# Proteome of human leg skin wounds from older adults at 1, 2 and 7 days after wounding (rows 1–177 of 533)

Healthy older adults received full-thickness skin wounds on the leg, and wounded skin was biopsied 1, 2 and 7 days later to follow healing over time. The same people were sampled at each time point. Skin repair moves from clotting and a neutrophil-led inflammatory phase in the first days to a proliferative phase, when new tissue forms and collagen is laid down.

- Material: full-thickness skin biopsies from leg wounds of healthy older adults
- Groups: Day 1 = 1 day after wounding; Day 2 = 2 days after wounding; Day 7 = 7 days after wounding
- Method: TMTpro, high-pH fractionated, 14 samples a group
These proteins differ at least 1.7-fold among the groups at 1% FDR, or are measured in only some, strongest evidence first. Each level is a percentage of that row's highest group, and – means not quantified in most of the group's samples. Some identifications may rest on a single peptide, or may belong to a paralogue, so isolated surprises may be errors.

symbol	accession	protein	Day 1	Day 2	Day 7
S100A8	P05109	Protein S100-A8	17	62	100
H2AC21	Q8IUE6	Histone H2A type 2-B	100	14	27
CST7	O76096	Cystatin-F	15	100	90
DCD	P81605	Dermcidin	100	20	12
GCA	P28676	Grancalcin	21	100	82
CAVIN4	Q5BKX8	Caveolae-associated protein 4	13	100	43
CEP85	Q6P2H3	Centrosomal protein of 85 kDa	6	100	23
CAMP	P49913	Cathelicidin antimicrobial peptide	14	100	42
EPX	P11678	Eosinophil peroxidase	13	100	60
HBB	P68871	Hemoglobin subunit beta	20	100	92
SOD3	P08294	Extracellular superoxide dismutase [Cu-Zn]	100	46	25
NLRC3	Q7RTR2	NLR family CARD domain-containing protein 3	21	100	84
H2AC25	Q7L7L0	Histone H2A type 3	100	24	27
NUCKS1	Q9H1E3	Nuclear ubiquitous casein and cyclin-dependent kinase substrate 1	100	27	26
S100A7	P31151	Protein S100-A7	24	34	100
MNDA	P41218	Myeloid cell nuclear differentiation antigen	24	100	80
CRIP1	P50238	Cysteine-rich protein 1	100	30	23
TPPP3	Q9BW30	Tubulin polymerization-promoting protein family member 3	100	35	24
CA1	P00915	Carbonic anhydrase 1	22	100	74
LCN2	P80188	Neutrophil gelatinase-associated lipocalin	22	100	61
MMP9	P14780	Matrix metalloproteinase-9	20	100	48
THBS1	P07996	Thrombospondin-1	25	100	67
TCEAL3	Q969E4	Transcription elongation factor A protein-like 3	100	38	26
ELANE	P08246	Neutrophil elastase	23	100	78
H2BC26	Q8N257	Histone H2B type 3-B	100	29	26
RNASE1	P07998	Ribonuclease pancreatic	100	32	30
CD34	P28906	Hematopoietic progenitor cell antigen CD34	100	55	25
MMP8	P22894	Neutrophil collagenase	23	100	58
RETN	Q9HD89	Resistin	18	100	48
CYBB	P04839	NADPH oxidase 2	26	100	81
MAPT	P10636	Microtubule-associated protein tau	100	42	21
PTMS	P20962	Parathymosin	100	41	31
SLC2A3	P11169	Solute carrier family 2, facilitated glucose transporter member 3	21	100	52
HK3	P52790	Hexokinase-3	29	100	78
SLC2A1	P11166	Solute carrier family 2, facilitated glucose transporter member 1	23	100	76
SERPINB3	P29508	Serpin B3	21	30	100
S100A2	P29034	Protein S100-A2	20	31	100
HBD	P02042	Hemoglobin subunit delta	23	100	93
PI16	Q6UXB8	Peptidase inhibitor 16	100	37	25
SOD1	P00441	Superoxide dismutase [Cu-Zn]	100	47	30
PTMA	P06454	Prothymosin alpha	100	30	33
NDUFA7	O95182	NADH dehydrogenase [ubiquinone] 1 alpha subcomplex subunit 7	100	30	42
MCMBP	Q9BTE3	Mini-chromosome maintenance complex-binding protein	14	100	43
GAP43	P17677	Neuromodulin	100	30	21
CSRP1	P21291	Cysteine and glycine-rich protein 1	100	40	25
HBA1	P69905	Hemoglobin subunit alpha	24	100	86
MPO	P05164	Myeloperoxidase	21	100	63
UACA	Q9BZF9	Uveal autoantigen with coiled-coil domains and ankyrin repeats	14	100	33
HOPX	Q9BPY8	Homeodomain-only protein	100	33	36
GEMIN5	Q8TEQ6	Gem-associated protein 5	25	100	46
EPB41	P11171	Protein 4.1	22	100	61
PRTN3	P24158	Myeloblastin	20	100	68
MUCL1	Q96DR8	Mucin-like protein 1	100	39	27
CDA	P32320	Cytidine deaminase	36	90	100
SLC4A1	P02730	Band 3 anion transport protein	25	100	67
FABP7	O15540	Fatty acid-binding protein, brain	100	33	21
DPT	Q07507	Dermatopontin	100	40	34
CORO1A	P31146	Coronin-1A	35	100	89
LTF	P02788	Lactotransferrin	21	100	67
SPINK5	Q9NQ38	Serine protease inhibitor Kazal-type 5	100	33	34
OLFM4	Q6UX06	Olfactomedin-4	18	100	48
S100A9	P06702	Protein S100-A9	25	95	100
PCP4	P48539	Calmodulin regulator protein PCP4	100	40	22
BPGM	P07738	Bisphosphoglycerate mutase	29	100	67
LOX	P28300	Protein-lysine 6-oxidase	100	46	35
CCN5	O76076	CCN family member 5	100	48	29
SLURP1	P55000	Secreted Ly-6/uPAR-related protein 1	100	33	29
CEACAM8	P31997	Cell adhesion molecule CEACAM8	24	100	56
OGN	P20774	Mimecan	100	33	30
AKAP12	Q02952	A-kinase anchor protein 12	100	47	38
KRT6B	P04259	Keratin, type II cytoskeletal 6B	20	39	100
SPTA1	P02549	Spectrin alpha chain, erythrocytic 1	29	100	86
CPQ	Q9Y646	Carboxypeptidase Q	100	44	40
BANF1	O75531	Barrier-to-autointegration factor	100	41	35
ITGA2B	P08514	Integrin alpha-IIb	21	100	37
SPTB	P11277	Spectrin beta chain, erythrocytic	30	100	81
CFD	P00746	Complement factor D	100	52	39
TNXB	P22105	Tenascin-X	100	54	34
H2AZ2	Q71UI9	Histone H2A.V	100	39	45
S100A12	P80511	Protein S100-A12	23	100	75
CLC	Q05315	Galectin-10	29	90	100
PGLYRP1	O75594	Peptidoglycan recognition protein 1	27	100	40
ITGB2	P05107	Integrin beta-2	33	100	73
CA2	P00918	Carbonic anhydrase 2	30	100	99
ANK1	P16157	Ankyrin-1	31	100	77
OLFML3	Q9NRN5	Olfactomedin-like protein 3	100	52	42
EPB42	P16452	Protein 4.2	30	100	59
PCNP	Q8WW12	PEST proteolytic signal-containing nuclear protein	100	46	42
CRISP3	P54108	Cysteine-rich secretory protein 3	25	100	41
F5	P12259	Coagulation factor V	25	100	40
HCK	P08631	Tyrosine-protein kinase HCK	40	100	86
PRDX2	P32119	Peroxiredoxin-2	29	100	73
SERPINB13	Q9UIV8	Serpin B13	14	20	100
DBI	P07108	Acyl-CoA-binding protein	100	41	35
BPI	P17213	Bactericidal permeability-increasing protein	34	100	62
CRPPA	A4D126	D-ribitol-5-phosphate cytidylyltransferase	17	27	100
PALM	O75781	Paralemmin-1	100	67	36
DCN	P07585	Decorin	100	54	36
NAMPT	P43490	Nicotinamide phosphoribosyltransferase	41	63	100
ADD2	P35612	Beta-adducin	35	100	79
CHIT1	Q13231	Chitotriosidase-1	27	100	45
NENF	Q9UMX5	Neudesin	100	51	48
CAST	P20810	Calpastatin	100	50	46
ANXA3	P12429	Annexin A3	33	100	68
KLK6	Q92876	Kallikrein-6	29	27	100
PHPT1	Q9NRX4	14 kDa phosphohistidine phosphatase	100	57	45
ITGB3	P05106	Integrin beta-3	27	100	33
CRIP2	P52943	Cysteine-rich protein 2	100	35	36
H4C1	P62805	Histone H4	100	38	57
FHL1	Q13642	Four and a half LIM domains protein 1	100	65	32
CPA3	P15088	Mast cell carboxypeptidase A	100	50	34
LCP1	P13796	Plastin-2	38	100	94
LGALS3	P17931	Galectin-3	100	44	46
PRELP	P51888	Prolargin	100	49	39
CKB	P12277	Creatine kinase B-type	100	55	40
HSPB1	P04792	Heat shock protein beta-1	100	50	47
PMVK	Q15126	Phosphomevalonate kinase	100	47	65
PEBP1	P30086	Phosphatidylethanolamine-binding protein 1	100	61	47
TPM1	P09493	Tropomyosin alpha-1 chain	100	53	29
TNC	P24821	Tenascin	36	45	100
H1-0	P07305	Histone H1.0	100	52	42
SORBS2	O94875	Sorbin and SH3 domain-containing protein 2	100	54	35
SPRR1B	P22528	Cornifin-B	34	37	100
VNN2	O95498	Pantetheine hydrolase VNN2	36	100	59
H2AC20	Q16777	Histone H2A type 2-C	100	32	39
HMOX1	P09601	Heme oxygenase 1	41	73	100
CDH13	P55290	Cadherin-13	100	64	41
ABI3BP	Q7Z7G0	Target of Nesh-SH3	100	52	37
HBG1	P69891	Hemoglobin subunit gamma-1	33	100	99
HSPA2	P54652	Heat shock-related 70 kDa protein 2	100	56	44
CDC42EP4	Q9H3Q1	Cdc42 effector protein 4	100	49	45
S100P	P25815	Protein S100-P	24	100	65
C4BPB	P20851	C4b-binding protein beta chain	43	100	96
TM9SF2	Q99805	Transmembrane 9 superfamily member 2	41	100	76
ACLY	P53396	ATP-citrate synthase	47	83	100
PGD	P52209	6-phosphogluconate dehydrogenase, decarboxylating	45	100	96
EPB41L2	O43491	Band 4.1-like protein 2	100	64	44
HDGF	P51858	Hepatoma-derived growth factor	100	47	47
FGA	P02671	Fibrinogen alpha chain	42	98	100
TXNRD2	Q9NNW7	Thioredoxin reductase 2, mitochondrial	100	53	39
TSN	Q15631	Translin	100	57	47
CYBA	P13498	Cytochrome b-245 light chain	30	100	62
LUM	P51884	Lumican	100	57	39
DSTN	P60981	Destrin	100	51	53
TGM2	P21980	Protein-glutamine gamma-glutamyltransferase 2	34	100	61
VCAN	P13611	Versican core protein	100	53	45
LGALS7	P47929	Galectin-7	100	49	47
OLFML1	Q6UWY5	Olfactomedin-like protein 1	100	61	42
DDX21	Q9NR30	Nucleolar RNA helicase 2	47	100	82
TRIR	Q9BQ61	Telomerase RNA component interacting RNase	100	46	47
VKORC1L1	Q8N0U8	Vitamin K epoxide reductase complex subunit 1-like protein 1	23	100	48
ITGAM	P11215	Integrin alpha-M	37	100	71
HEBP2	Q9Y5Z4	Heme-binding protein 2	100	61	53
LGALS9	O00182	Galectin-9	44	62	100
MX1	P20591	Interferon-induced GTP-binding protein Mx1	43	88	100
COL1A1	P02452	Collagen alpha-1(I) chain	100	40	26
IPO7	O95373	Importin-7	47	100	87
LMOD1	P29536	Leiomodin-1	100	47	31
DPYSL2	Q16555	Dihydropyrimidinase-related protein 2	100	58	54
PTPRC	P08575	Receptor-type tyrosine-protein phosphatase C	41	100	69
RAB3D	O95716	Ras-related protein Rab-3D	46	100	86
COL23A1	Q86Y22	Collagen alpha-1(XXIII) chain	100	32	18
APMAP	Q9HDC9	Adipocyte plasma membrane-associated protein	41	100	59
MAP4	P27816	Microtubule-associated protein 4	100	52	57
PAWR	Q96IZ0	PRKC apoptosis WT1 regulator protein	100	34	44
MXRA7	P84157	Matrix-remodeling-associated protein 7	100	46	43
PSIP1	O75475	PC4 and SFRS1-interacting protein	100	50	46
ADIPOQ	Q15848	Adiponectin	100	49	41
RETSAT	Q6NUM9	All-trans-retinol 13,14-reductase	42	100	57
G6PD	P11413	Glucose-6-phosphate 1-dehydrogenase	48	100	92
FDX1	P10109	Adrenodoxin, mitochondrial	100	55	49
PDAP1	Q13442	28 kDa heat- and acid-stable phosphoprotein	100	45	47
SMAP	O00193	Small acidic protein	100	45	57
SYNPO2	Q9UMS6	Synaptopodin-2	100	45	34
TPSAB1	Q15661	Tryptase alpha/beta-1	100	55	39
RPS15	P62841	Small ribosomal subunit protein uS19	100	38	45
GLUL	P15104	Glutamine synthetase	50	97	100

Neutrophil granule proteins peak on day 2 (neutrophil elastase, neutrophil collagenase MMP8, MMP9, lipocalin-2, cathelicidin, PGLYRP1), as do the red-cell proteins haemoglobin beta and carbonic anhydrase 1, which fits early inflammatory infiltration and bleeding into the wound. Day 1 samples are highest in histones, dermcidin from sweat glands, CD34 and extracellular superoxide dismutase. By day 7, S100A7 and the collagen-modifying enzyme PLOD3 reach their highest levels, and S100A8 does too. Because wound tissue holds blood and infiltrating immune cells, much of the change over time reflects shifts in cell makeup rather than changes within skin cells.